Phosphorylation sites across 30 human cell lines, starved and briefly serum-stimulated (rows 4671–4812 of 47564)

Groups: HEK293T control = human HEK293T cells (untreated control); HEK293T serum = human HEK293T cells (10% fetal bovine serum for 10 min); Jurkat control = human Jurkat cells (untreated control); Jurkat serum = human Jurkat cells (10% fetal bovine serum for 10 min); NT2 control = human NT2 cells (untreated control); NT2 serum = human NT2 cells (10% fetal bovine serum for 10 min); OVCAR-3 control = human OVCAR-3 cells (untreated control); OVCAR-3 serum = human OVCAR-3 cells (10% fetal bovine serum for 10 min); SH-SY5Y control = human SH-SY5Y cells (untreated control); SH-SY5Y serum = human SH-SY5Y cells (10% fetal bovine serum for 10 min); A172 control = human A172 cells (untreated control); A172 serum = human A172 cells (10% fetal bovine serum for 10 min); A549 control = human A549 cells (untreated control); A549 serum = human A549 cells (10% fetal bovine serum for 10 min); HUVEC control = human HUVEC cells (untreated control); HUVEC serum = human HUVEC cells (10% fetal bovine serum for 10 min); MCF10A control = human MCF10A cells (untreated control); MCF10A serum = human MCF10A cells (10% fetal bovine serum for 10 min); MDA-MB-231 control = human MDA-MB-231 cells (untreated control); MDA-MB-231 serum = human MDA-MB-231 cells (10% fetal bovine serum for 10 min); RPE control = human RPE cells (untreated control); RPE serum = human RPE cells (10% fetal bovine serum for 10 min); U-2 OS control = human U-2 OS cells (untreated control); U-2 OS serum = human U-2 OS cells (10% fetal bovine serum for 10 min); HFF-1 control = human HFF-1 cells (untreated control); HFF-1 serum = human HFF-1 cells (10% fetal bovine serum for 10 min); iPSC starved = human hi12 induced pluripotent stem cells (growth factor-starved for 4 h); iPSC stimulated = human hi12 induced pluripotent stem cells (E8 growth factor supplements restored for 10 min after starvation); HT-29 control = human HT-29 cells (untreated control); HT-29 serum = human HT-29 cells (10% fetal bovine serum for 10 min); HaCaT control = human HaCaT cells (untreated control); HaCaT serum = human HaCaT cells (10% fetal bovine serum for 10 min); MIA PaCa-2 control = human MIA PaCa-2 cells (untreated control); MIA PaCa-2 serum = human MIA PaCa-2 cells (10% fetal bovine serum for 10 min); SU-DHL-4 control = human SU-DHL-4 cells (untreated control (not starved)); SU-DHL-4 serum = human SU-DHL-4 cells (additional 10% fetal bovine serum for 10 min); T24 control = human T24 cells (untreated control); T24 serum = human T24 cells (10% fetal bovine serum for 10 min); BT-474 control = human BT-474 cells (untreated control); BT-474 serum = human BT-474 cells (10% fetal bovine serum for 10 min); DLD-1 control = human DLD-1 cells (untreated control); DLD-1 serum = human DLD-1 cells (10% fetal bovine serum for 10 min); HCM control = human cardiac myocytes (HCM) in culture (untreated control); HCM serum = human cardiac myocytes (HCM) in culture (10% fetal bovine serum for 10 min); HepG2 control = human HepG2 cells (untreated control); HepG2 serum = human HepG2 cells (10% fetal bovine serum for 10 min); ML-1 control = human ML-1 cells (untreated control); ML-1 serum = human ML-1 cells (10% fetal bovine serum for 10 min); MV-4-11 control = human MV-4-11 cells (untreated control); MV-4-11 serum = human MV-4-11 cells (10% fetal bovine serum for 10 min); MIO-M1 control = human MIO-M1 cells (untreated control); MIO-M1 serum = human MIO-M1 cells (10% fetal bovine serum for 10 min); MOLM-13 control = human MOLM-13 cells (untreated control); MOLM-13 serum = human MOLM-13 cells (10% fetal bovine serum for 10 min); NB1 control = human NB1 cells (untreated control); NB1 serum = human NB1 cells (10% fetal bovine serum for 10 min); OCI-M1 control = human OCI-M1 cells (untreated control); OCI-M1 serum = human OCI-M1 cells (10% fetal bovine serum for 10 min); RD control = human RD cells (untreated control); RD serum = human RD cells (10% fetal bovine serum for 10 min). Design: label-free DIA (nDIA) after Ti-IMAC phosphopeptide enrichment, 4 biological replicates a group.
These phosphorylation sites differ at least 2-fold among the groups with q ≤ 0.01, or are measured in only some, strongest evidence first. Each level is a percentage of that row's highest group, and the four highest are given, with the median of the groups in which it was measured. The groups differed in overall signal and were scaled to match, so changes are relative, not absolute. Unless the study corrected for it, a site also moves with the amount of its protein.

(E3-independent) E2 ubiquitin-conjugating enzyme (UBE2O S399) [Q9C0C9]: OVCAR-3 serum (100), U-2 OS serum (83), OVCAR-3 control (79), MIO-M1 serum (72), median of 32 (12); C2 domain-containing protein 3 (C2CD3 S554) [Q4AC94]: A172 control (100), A172 serum (96), BT-474 control (58), BT-474 serum (32), median of 52 (7); Frizzled-6 (FZD6 S629) [O60353]: ML-1 control (100), HaCaT control (50), ML-1 serum (49), RPE serum (48), median of 30 (9); Zinc finger protein 629 (ZNF629 S18) [Q9UEG4]: T24 control (100), SH-SY5Y serum (57), HEK293T serum (45), OCI-M1 serum (40), median of 56 (23); T-box transcription factor TBX3 (TBX3 S738) [O15119]: HFF-1 control (100), NB1 control (99), NB1 serum (92), SH-SY5Y serum (72), median of 32 (9); Nuclear receptor-binding protein (NRBP1 S11) [Q9UHY1]: MIA PaCa-2 serum (100), OVCAR-3 control (98), SH-SY5Y control (95), NT2 control (88), median of 40 (19); Friend leukemia integration 1 transcription factor (FLI1 S39) [Q01543]: SU-DHL-4 control (100), SU-DHL-4 serum (91), Jurkat serum (76), HUVEC control (71), median of 34 (9); Protocadherin gamma-A2 (PCDHGA2 T884) [Q9Y5H1]: MIO-M1 control (100), MIO-M1 serum (95), ML-1 serum (46), ML-1 control (41), median of 22 (13); Histone-lysine N-methyltransferase 2C (KMT2C T2305) [Q8NEZ4]: NB1 control (100), BT-474 control (80), NB1 serum (78), BT-474 serum (74), median of 52 (15); Inhibitor of nuclear factor kappa-B kinase subunit beta (IKBKB S550) [O14920]: MOLM-13 serum (100), MOLM-13 control (92), MV-4-11 serum (51), RPE control (50), median of 54 (13); Protein FAM83G (FAM83G S634) [A6ND36]: MDA-MB-231 serum (100), HaCaT serum (81), HT-29 serum (68), OVCAR-3 serum (62), median of 54 (16); SUMO-interacting motif-containing protein 1 (SIMC1 T69) [Q8NDZ2]: HCM serum (100), HFF-1 serum (74), RPE serum (60), MIO-M1 serum (34), median of 50 (13); Transcription initiation factor TFIID subunit 4B (TAF4B S595) [Q92750]: SU-DHL-4 control (100), iPSC starved (100), iPSC stimulated (94), OCI-M1 control (76), median of 36 (29); Pleckstrin homology-like domain family B member 1 (PHLDB1 S501) [Q86UU1]: A172 serum (100), A172 control (97), HUVEC serum (93), RPE control (87), median of 52 (20).
DNA-directed RNA polymerase I subunit RPA34 (POLR1G S136) [O15446]: MDA-MB-231 serum (100), U-2 OS serum (91), OCI-M1 serum (74), iPSC stimulated (73), median of 52 (23); SH3 and multiple ankyrin repeat domains protein 2 (SHANK2 S1661) [Q9UPX8]: A549 control (100), A549 serum (90), BT-474 serum (90), NB1 control (89), median of 30 (8); Protein polybromo-1 (PBRM1 S353) [Q86U86]: U-2 OS serum (100), iPSC stimulated (92), U-2 OS control (78), Jurkat serum (72), median of 46 (26); Nuclear ubiquitous casein and cyclin-dependent kinase substrate 1 (NUCKS1 T179) [Q9H1E3]: NT2 control (100), HaCaT control (84), SH-SY5Y control (78), HaCaT serum (72), median of 52 (3); Myosin light chain kinase, smooth muscle (MYLK S365) [Q15746]: HFF-1 serum (100), RPE serum (39), HFF-1 control (37), RPE control (36), median of 30 (1); Vesicle transport protein SFT2A (SFT2D1 S9) [Q8WV19]: U-2 OS serum (100), U-2 OS control (30), MV-4-11 serum (28), MOLM-13 control (25), median of 56 (5); Lysosomal-trafficking regulator (LYST S2124) [Q99698]: MV-4-11 serum (100), MV-4-11 control (97), MOLM-13 control (67), MOLM-13 serum (63), median of 54 (7); Protein SETSIP (SETSIP S161) [P0DME0]: NT2 control (100), NT2 serum (95), SU-DHL-4 control (7), BT-474 serum (7), median of 54 (2); TBC1 domain family member 16 (TBC1D16 S383) [Q8TBP0]: HCM serum (100), NT2 serum (68), NB1 serum (58), U-2 OS serum (58), median of 54 (17); Disco-interacting protein 2 homolog B (DIP2B T125) [Q9P265]: HepG2 serum (100), HepG2 control (74), RD control (43), RD serum (38), median of 56 (4); Single-stranded DNA-binding protein 2 (SSBP2 S321) [P81877]: NB1 control (100), NB1 serum (92), SU-DHL-4 control (86), SU-DHL-4 serum (79), median of 56 (9); Biorientation of chromosomes in cell division protein 1-like 1 (BOD1L1 S3029) [Q8NFC6]: MOLM-13 serum (100), SU-DHL-4 control (74), HT-29 serum (72), HaCaT control (68), median of 34 (14); Cold shock domain-containing protein C2 (CSDC2 S47) [Q9Y534]: HFF-1 control (100), U-2 OS control (71), U-2 OS serum (48), HFF-1 serum (42), median of 20 (4); Phosphatase and actin regulator 4 (PHACTR4 S427) [Q8IZ21]: ML-1 serum (100), DLD-1 serum (81), OVCAR-3 serum (78), T24 serum (66), median of 56 (22).
Microtubule-associated protein 1A (MAP1A S1675) [P78559]: A172 serum (100), A172 control (68), U-2 OS serum (56), U-2 OS control (26), median of 32 (9); Fibroblast growth factor receptor substrate 2 (FRS2 S354) [Q8WU20]: HFF-1 serum (100), HCM serum (60), ML-1 serum (55), RPE serum (54), median of 44 (7); Transient receptor potential cation channel subfamily M member 7 (TRPM7 S1851) [Q96QT4]: HFF-1 control (100), HFF-1 serum (72), HCM control (64), MIO-M1 control (60), median of 56 (13); Calmodulin-regulated spectrin-associated protein 2 (CAMSAP2 S936) [Q08AD1]: NB1 control (100), NB1 serum (65), A172 control (25), MIO-M1 control (21), median of 44 (3); Ankyrin-2 (ANK2 S31) [Q01484]: NB1 serum (100), NB1 control (80), OVCAR-3 serum (58), RD serum (56), median of 40 (16); Caspase-2 (CASP2 S157) [P42575]: MV-4-11 serum (100), MV-4-11 control (87), T24 serum (68), MIO-M1 serum (58), median of 60 (7); RelA-associated inhibitor (PPP1R13L S395) [Q8WUF5]: RPE control (100), HaCaT control (98), HUVEC serum (84), T24 control (76), median of 58 (13); WD repeat and FYVE domain-containing protein 3 (WDFY3 S970) [Q8IZQ1]: MCF10A serum (100), MCF10A control (57), HCM serum (54), ML-1 serum (42), median of 38 (7); Inactive tyrosine-protein kinase PRAG1 (PRAG1 S878) [Q86YV5]: MCF10A control (100), MV-4-11 serum (87), HT-29 serum (86), DLD-1 serum (83), median of 52 (36); Migration and invasion-inhibitory protein (MIIP T141) [Q5JXC2]: OCI-M1 control (100), OCI-M1 serum (85), iPSC starved (75), iPSC stimulated (64), median of 38 (10); Cadherin EGF LAG seven-pass G-type receptor 3 (CELSR3 S3140) [Q9NYQ7]: SH-SY5Y control (100), A172 control (71), HT-29 control (69), HT-29 serum (52), median of 32 (11); Sorting nexin-13 (SNX13 S771) [Q9Y5W8]: MIO-M1 serum (100), MIA PaCa-2 serum (59), RPE serum (47), MDA-MB-231 serum (45), median of 46 (6); Signal transducer and activator of transcription 5A (STAT5A S128) [P42229]: OCI-M1 control (100), OCI-M1 serum (90), MV-4-11 control (39), MV-4-11 serum (39), median of 22 (1); Catenin delta-1 (CTNND1 T98) [O60716]: MIO-M1 control (100), HUVEC serum (73), HUVEC control (52), HCM control (48), median of 40 (10).
TBC1 domain family member 2A (TBC1D2 T290) [Q9BYX2]: HFF-1 control (100), HFF-1 serum (91), HCM control (79), A172 serum (67), median of 40 (16); Protein MON2 homolog (MON2 S1177) [Q7Z3U7]: HUVEC control (100), HUVEC serum (95), RD control (24), RD serum (22), median of 52 (4); Myc proto-oncogene protein (MYC S308) [P01106]: OCI-M1 control (100), OCI-M1 serum (92), MOLM-13 control (91), MV-4-11 serum (84), median of 54 (15); TBC1 domain family member 2B (TBC1D2B S473) [Q9UPU7]: HFF-1 serum (100), T24 serum (35), HCM serum (32), RPE serum (28), median of 52 (4); Uncharacterized protein C6orf141 (C6orf141 S25) [Q5SZD1]: BT-474 control (100), BT-474 serum (97), A549 control (42), A549 serum (37), median of 20 (13); Spindle and kinetochore-associated protein 3 (SKA3 T360) [Q8IX90]: SU-DHL-4 control (100), SU-DHL-4 serum (78), iPSC stimulated (75), Jurkat control (62), median of 54 (16); Ras-related protein Rab-8B (RAB8B S182) [Q92930]: SU-DHL-4 control (100), SU-DHL-4 serum (99), T24 serum (76), T24 control (74), median of 54 (6); Transmembrane protein 100 (TMEM100 S121) [Q9NV29]: OVCAR-3 serum (100), OVCAR-3 control (95), ML-1 serum (90), ML-1 control (73), median of 18 (4); Calmodulin-regulated spectrin-associated protein 1 (CAMSAP1 T1144) [Q5T5Y3]: A172 serum (100), NB1 serum (96), NB1 control (62), DLD-1 serum (62), median of 54 (12); Stromal interaction molecule 2 (STIM2 S621) [Q9P246]: NB1 control (100), NB1 serum (99), Jurkat serum (88), Jurkat control (82), median of 60 (16); Chromosome alignment-maintaining phosphoprotein 1 (CHAMP1 T152) [Q96JM3]: U-2 OS serum (100), NB1 serum (93), SH-SY5Y serum (55), NB1 control (52), median of 18 (15); Myotubularin-related protein 5 (SBF1 S1121) [O95248]: HFF-1 control (100), HFF-1 serum (84), HCM control (83), ML-1 control (81), median of 38 (16); B-cell CLL/lymphoma 9-like protein (BCL9L S926) [Q86UU0]: HFF-1 control (100), HT-29 control (52), HaCaT control (45), HUVEC control (44), median of 56 (17); UV radiation resistance-associated gene protein (UVRAG S571) [Q9P2Y5]: HUVEC serum (100), HUVEC control (78), HCM serum (61), OVCAR-3 serum (58), median of 60 (12).
Disks large homolog 5 (DLG5 T1011) [Q8TDM6]: HaCaT control (100), MCF10A control (87), RPE control (87), ML-1 control (76), median of 46 (18); CLIP-associating protein 1 (CLASP1 T711) [Q7Z460]: T24 control (100), NT2 control (50), T24 serum (50), SH-SY5Y control (34), median of 50 (2); Vinculin (VCL S755) [P18206]: HUVEC control (100), HCM control (98), MIO-M1 control (97), HUVEC serum (94), median of 48 (14); Centrosomal protein of 97 kDa (CEP97 S500) [Q8IW35]: SH-SY5Y serum (100), MCF10A serum (88), NB1 control (75), NB1 serum (73), median of 52 (10); Ras GTPase-activating-like protein IQGAP1 (IQGAP1 S1443) [P46940]: HFF-1 serum (100), HCM serum (58), MIO-M1 serum (58), RPE serum (56), median of 50 (3); Nuclear receptor corepressor 2 (NCOR2 S2046) [Q9Y618]: A549 control (100), A549 serum (83), A172 control (74), ML-1 control (59), median of 56 (12); Histone-lysine N-methyltransferase 2C (KMT2C S2068) [Q8NEZ4]: BT-474 serum (100), MIO-M1 serum (97), SU-DHL-4 control (63), HCM serum (62), median of 54 (15); E3 ubiquitin-protein ligase TRIM32 (TRIM32 S335) [Q13049]: MDA-MB-231 serum (100), MDA-MB-231 control (96), RD serum (69), RD control (65), median of 58 (27); Protein phosphatase EYA3 (EYA3 S438) [Q99504]: NT2 control (100), RD control (89), HEK293T control (85), RD serum (78), median of 54 (14); Cyclic GMP-AMP synthase (CGAS S143) [Q8N884]: OCI-M1 serum (100), OCI-M1 control (96), MDA-MB-231 serum (82), MOLM-13 serum (71), median of 34 (16); Twist-related protein 1 (TWIST1 S68) [Q15672]: SH-SY5Y control (100), SH-SY5Y serum (97), MIO-M1 control (36), MIO-M1 serum (33), median of 28 (3); Histone-lysine N-methyltransferase 2C (KMT2C S2946) [Q8NEZ4]: BT-474 serum (100), BT-474 control (94), HT-29 control (66), HT-29 serum (65), median of 40 (34); Actin-related protein 8 (ACTR8 S412) [Q9H981]: NT2 serum (100), HEK293T serum (76), OCI-M1 serum (75), OCI-M1 control (66), median of 40 (15); Protein prune homolog 2 (PRUNE2 S1803) [Q8WUY3]: HCM serum (100), NB1 serum (88), NB1 control (86), HCM control (73), median of 22 (8).
Leucine-rich repeat flightless-interacting protein 1 (LRRFIP1 S618) [Q32MZ4]: SU-DHL-4 serum (100), SU-DHL-4 control (84), HaCaT serum (42), OVCAR-3 serum (41), median of 46 (2); Dedicator of cytokinesis protein 2 (DOCK2 S1706) [Q92608]: SU-DHL-4 control (100), SU-DHL-4 serum (86), MV-4-11 serum (8), MV-4-11 control (8), median of 20 (4); Thromboxane A2 receptor (TBXA2R S329) [P21731]: HFF-1 serum (100), A172 serum (53), HCM serum (53), HFF-1 control (44), median of 32 (11); Telomere-associated protein RIF1 (RIF1 S2205) [Q5UIP0]: DLD-1 serum (100), MDA-MB-231 serum (54), MIO-M1 serum (46), HCM serum (45), median of 52 (11); Death-inducer obliterator 1 (DIDO1 S523) [Q9BTC0]: HT-29 serum (100), HT-29 control (98), HaCaT serum (78), HaCaT control (77), median of 50 (43); Synaptotagmin-like protein 1 (SYTL1 S392) [Q8IYJ3]: MOLM-13 serum (100), MOLM-13 control (99), MCF10A control (63), MCF10A serum (57), median of 34 (6); G protein-regulated inducer of neurite outgrowth 1 (GPRIN1 S895) [Q7Z2K8]: NB1 serum (100), NB1 control (81), MIA PaCa-2 serum (44), MIA PaCa-2 control (35), median of 54 (7); Sodium-dependent phosphate transporter 2 (SLC20A2 S324) [Q08357]: MCF10A serum (100), OVCAR-3 serum (47), MCF10A control (36), HaCaT serum (29), median of 58 (6); Filamin-A (FLNA S1533) [P21333]: MV-4-11 serum (100), MOLM-13 control (68), MV-4-11 control (62), MOLM-13 serum (58), median of 58 (13); KN motif and ankyrin repeat domain-containing protein 2 (KANK2 S375) [Q63ZY3]: HFF-1 control (100), HFF-1 serum (83), RPE control (49), HCM control (48), median of 60 (5); Autism susceptibility gene 2 protein (AUTS2 S856) [Q8WXX7]: SH-SY5Y control (100), SH-SY5Y serum (88), BT-474 control (74), BT-474 serum (71), median of 34 (19); Neuroepithelial cell-transforming gene 1 protein (NET1 S21) [Q7Z628]: iPSC starved (100), NT2 control (98), iPSC stimulated (98), NT2 serum (81), median of 48 (11); Ninein-like protein (NINL S191) [Q9Y2I6]: iPSC starved (100), iPSC stimulated (93), NT2 control (66), NT2 serum (59), median of 32 (12); Kinesin-like protein KIF16B (KIF16B S582) [Q96L93]: BT-474 serum (100), BT-474 control (97), HepG2 control (58), HepG2 serum (52), median of 52 (15).
Rac GTPase-activating protein 1 (RACGAP1 T342) [Q9H0H5]: MIO-M1 control (100), MIO-M1 serum (69), ML-1 control (56), DLD-1 control (51), median of 40 (12); Zinc finger HIT domain-containing protein 2 (ZNHIT2 T161) [Q9UHR6]: A549 control (100), OCI-M1 serum (90), OCI-M1 control (87), MOLM-13 control (84), median of 44 (40); Rho GTPase-activating protein 21 (ARHGAP21 T234) [Q5T5U3]: HFF-1 control (100), HCM control (85), HCM serum (51), NB1 control (49), median of 52 (11); ATPase family AAA domain-containing protein 5 (ATAD5 S356) [Q96QE3]: Jurkat serum (100), MOLM-13 serum (83), MOLM-13 control (82), iPSC stimulated (79), median of 38 (11); LIM domain-containing protein ajuba (AJUBA S39) [Q96IF1]: ML-1 serum (100), ML-1 control (69), HepG2 serum (44), MDA-MB-231 control (44), median of 20 (10); Microtubule-associated protein 1B (MAP1B S1620) [P46821]: MIO-M1 control (100), MIO-M1 serum (99), HCM control (98), HUVEC control (93), median of 38 (15); Homeobox protein SIX4 (SIX4 S5) [Q9UIU6]: RPE control (100), RD control (99), RD serum (94), RPE serum (92), median of 42 (42); TP53-binding protein 1 (TP53BP1 S1426) [Q12888]: A172 control (100), A549 control (97), SH-SY5Y serum (97), A549 serum (93), median of 56 (45); Splicing factor U2AF 35 kDa subunit (U2AF1 S61) [Q01081]: SU-DHL-4 control (100), SU-DHL-4 serum (80), HT-29 serum (59), Jurkat control (53), median of 46 (9); MAP/microtubule affinity-regulating kinase 3 (MARK3 S380) [P27448]: NT2 control (100), NT2 serum (78), SH-SY5Y control (71), OVCAR-3 control (62), median of 34 (24); 5'-AMP-activated protein kinase subunit beta-2 (PRKAB2 S39) [O43741]: HFF-1 serum (100), HUVEC serum (65), MCF10A serum (64), RPE control (63), median of 50 (19); ETS-related transcription factor Elf-1 (ELF1 S618) [P32519]: MOLM-13 serum (100), MV-4-11 control (85), SU-DHL-4 serum (81), MOLM-13 control (81), median of 30 (9); Protein AHNAK2 (AHNAK2 S851) [Q8IVF2]: HCM control (100), HCM serum (76), A172 serum (63), HaCaT serum (56), median of 28 (13); Protein ELYS (AHCTF1 T1175) [Q8WYP5]: BT-474 serum (100), BT-474 control (84), OCI-M1 control (75), HaCaT serum (73), median of 48 (30).
Serine/threonine-protein kinase OSR1 (OXSR1 S427) [O95747]: SU-DHL-4 control (100), SU-DHL-4 serum (78), HaCaT control (43), Jurkat control (42), median of 52 (10); 1-phosphatidylinositol 3-phosphate 5-kinase (PIKFYVE S23) [Q9Y2I7]: MV-4-11 serum (100), MV-4-11 control (61), T24 serum (45), Jurkat control (45), median of 36 (19); Cyclin-dependent kinase 1 (CDK1 S39) [P06493]: HepG2 serum (100), HepG2 control (81), OCI-M1 serum (33), OCI-M1 control (28), median of 48 (2); Integrator complex subunit 5 (INTS5 S1010) [Q6P9B9]: HepG2 serum (100), HepG2 control (88), SH-SY5Y control (81), SH-SY5Y serum (73), median of 48 (32); Stromal interaction molecule 2 (STIM2 S609) [Q9P246]: NB1 control (100), NB1 serum (99), HT-29 control (39), HT-29 serum (35), median of 52 (7); SWI/SNF-related matrix-associated actin-dependent regulator of chromatin subfamily A member 2 (SMARCA2 S1377) [P51531]: MOLM-13 control (100), MOLM-13 serum (93), MIO-M1 serum (82), MIO-M1 control (81), median of 60 (31); Neuroblast differentiation-associated protein AHNAK (AHNAK S210) [Q09666]: HFF-1 serum (100), RPE serum (30), MIO-M1 serum (27), MCF10A serum (25), median of 54 (5); Nucleolar protein 4-like (NOL4L S400) [Q96MY1]: HUVEC control (100), T24 control (74), HT-29 serum (72), HepG2 serum (58), median of 56 (15); Cyclin-L1 (CCNL1 S338) [Q9UK58]: A549 control (100), MDA-MB-231 control (95), DLD-1 control (95), HepG2 control (90), median of 42 (29); Chromosome alignment-maintaining phosphoprotein 1 (CHAMP1 S507) [Q96JM3]: SU-DHL-4 control (100), SU-DHL-4 serum (95), NT2 control (78), SH-SY5Y control (63), median of 54 (9); Protein AHNAK2 (AHNAK2 S2207) [Q8IVF2]: A172 serum (100), MCF10A serum (78), HUVEC serum (67), RPE serum (59), median of 24 (12); Homeobox protein cut-like 1 (CUX1 Y889) [P39880]: SU-DHL-4 serum (100), NB1 control (40), NB1 serum (36), SU-DHL-4 control (33), median of 54 (5); Transmembrane channel-like protein 8 (TMC8 S703) [Q8IU68]: MV-4-11 serum (100), MV-4-11 control (94), MOLM-13 control (29), MOLM-13 serum (21), median of 12 (3); IQ motif and SEC7 domain-containing protein 2 (IQSEC2 S344) [Q5JU85]: ML-1 serum (100), HFF-1 serum (90), HFF-1 control (77), ML-1 control (68), median of 52 (8).
PDZ and LIM domain protein 2 (PDLIM2 S134) [Q96JY6]: MCF10A control (100), HCM control (85), U-2 OS control (71), MCF10A serum (50), median of 42 (19); Rho GTPase-activating protein 23 (ARHGAP23 S423) [Q9P227]: HFF-1 control (100), HT-29 control (80), HaCaT control (73), HT-29 serum (70), median of 52 (17); Plakophilin-3 (PKP3 S305) [Q9Y446]: HaCaT control (100), HaCaT serum (61), DLD-1 control (43), DLD-1 serum (37), median of 24 (10); Striated muscle preferentially expressed protein kinase (SPEG S2037) [Q15772]: HCM serum (100), MIO-M1 serum (93), A172 serum (79), HCM control (76), median of 40 (9); Tyrosine-protein kinase ABL2 (ABL2 S783) [P42684]: NB1 serum (100), NB1 control (88), NT2 control (64), MIA PaCa-2 serum (54), median of 60 (17); Denticleless protein homolog (DTL S512) [Q9NZJ0]: NT2 control (100), NT2 serum (82), Jurkat control (81), OCI-M1 control (64), median of 50 (15); Trinucleotide repeat-containing gene 18 protein (TNRC18 S2771) [O15417]: HT-29 serum (100), HFF-1 serum (77), MIO-M1 serum (64), DLD-1 serum (57), median of 50 (12); Histone deacetylase 9 (HDAC9 S451) [Q9UKV0]: MIA PaCa-2 serum (100), MIA PaCa-2 control (91), SH-SY5Y serum (67), OVCAR-3 control (60), median of 38 (16); Serine/threonine-protein kinase MRCK alpha (CDC42BPA S1611) [Q5VT25]: HFF-1 serum (100), HFF-1 control (98), MIO-M1 serum (69), HCM control (64), median of 44 (21); Anthrax toxin receptor 1 (ANTXR1 S381) [Q9H6X2]: HFF-1 control (100), HFF-1 serum (74), HCM control (65), HCM serum (45), median of 32 (5); NHS-like protein 3 (NHSL3 S138) [Q9P206]: ML-1 serum (100), OVCAR-3 control (93), OVCAR-3 serum (77), ML-1 control (71), median of 50 (9); Histone-lysine N-methyltransferase 2D (KMT2D S477) [O14686]: DLD-1 serum (100), MIA PaCa-2 control (92), MIA PaCa-2 serum (89), iPSC starved (81), median of 50 (27); GON-4-like protein (GON4L S1902) [Q3T8J9]: SH-SY5Y control (100), SH-SY5Y serum (90), NT2 control (53), OVCAR-3 serum (49), median of 34 (17); Heterogeneous nuclear ribonucleoprotein K (HNRNPK S420) [P61978]: OCI-M1 control (100), OCI-M1 serum (96), iPSC stimulated (69), iPSC starved (58), median of 58 (12).
Alpha-1-syntrophin (SNTA1 S193) [Q13424]: A172 serum (100), BT-474 serum (56), MIO-M1 serum (52), A172 control (50), median of 52 (4); AP-4 complex accessory subunit RUSC1 (RUSC1 S831) [Q9BVN2]: NB1 control (100), NB1 serum (93), MDA-MB-231 control (16), MDA-MB-231 serum (14), median of 34 (<1); [F-actin]-monooxygenase MICAL1 (MICAL1 T908) [Q8TDZ2]: MOLM-13 serum (100), MV-4-11 control (99), HCM control (83), MOLM-13 control (78), median of 28 (10); Protein furry homolog-like (FRYL S2332) [O94915]: SU-DHL-4 control (100), MCF10A serum (100), SU-DHL-4 serum (98), HCM serum (81), median of 38 (39); Large neutral amino acids transporter small subunit 4 (SLC43A2 S297) [Q8N370]: HepG2 serum (100), HepG2 control (79), MCF10A control (72), MCF10A serum (51), median of 44 (13); Calcium/calmodulin-dependent protein kinase type II subunit gamma (CAMK2G S311) [Q13555]: HFF-1 serum (100), HUVEC serum (81), HCM serum (67), HFF-1 control (61), median of 58 (13); ARF GTPase-activating protein GIT2 (GIT2 S7) [Q14161]: HUVEC control (100), HUVEC serum (59), RPE control (36), HCM control (35), median of 14 (14); Small subunit processome component 20 homolog (UTP20 T2064) [O75691]: OCI-M1 control (100), OCI-M1 serum (81), DLD-1 control (61), RD control (59), median of 44 (5); Large ribosomal subunit protein uL16 (RPL10 S137) [P27635]: MOLM-13 serum (100), MOLM-13 control (95), OCI-M1 serum (63), HepG2 serum (62), median of 20 (12); Unconventional myosin-IXb (MYO9B S1430) [Q13459]: HCM control (100), HCM serum (81), HFF-1 serum (77), RPE serum (62), median of 58 (11); TOM1-like protein 2 (TOM1L2 S479) [Q6ZVM7]: HaCaT serum (100), HaCaT control (80), HFF-1 serum (65), MDA-MB-231 serum (52), median of 58 (9); Eukaryotic elongation factor 2 kinase (EEF2K S72) [O00418]: OVCAR-3 control (100), OVCAR-3 serum (94), HUVEC serum (92), HUVEC control (79), median of 58 (24); Centrosomal protein of 78 kDa (CEP78 S325) [Q5JTW2]: NT2 control (100), NT2 serum (98), HaCaT control (89), HaCaT serum (80), median of 38 (27); E3 ubiquitin-protein ligase HECW2 (HECW2 S48) [Q9P2P5]: HaCaT control (100), HaCaT serum (97), NT2 control (61), OVCAR-3 control (31), median of 38 (9).
Ephrin type-A receptor 1 (EPHA1 S910) [P21709]: NT2 control (100), NT2 serum (97), MCF10A control (80), HT-29 control (68), median of 24 (19); Probable helicase senataxin (SETX Y1681) [Q7Z333]: BT-474 control (100), U-2 OS control (69), U-2 OS serum (53), BT-474 serum (48), median of 38 (8).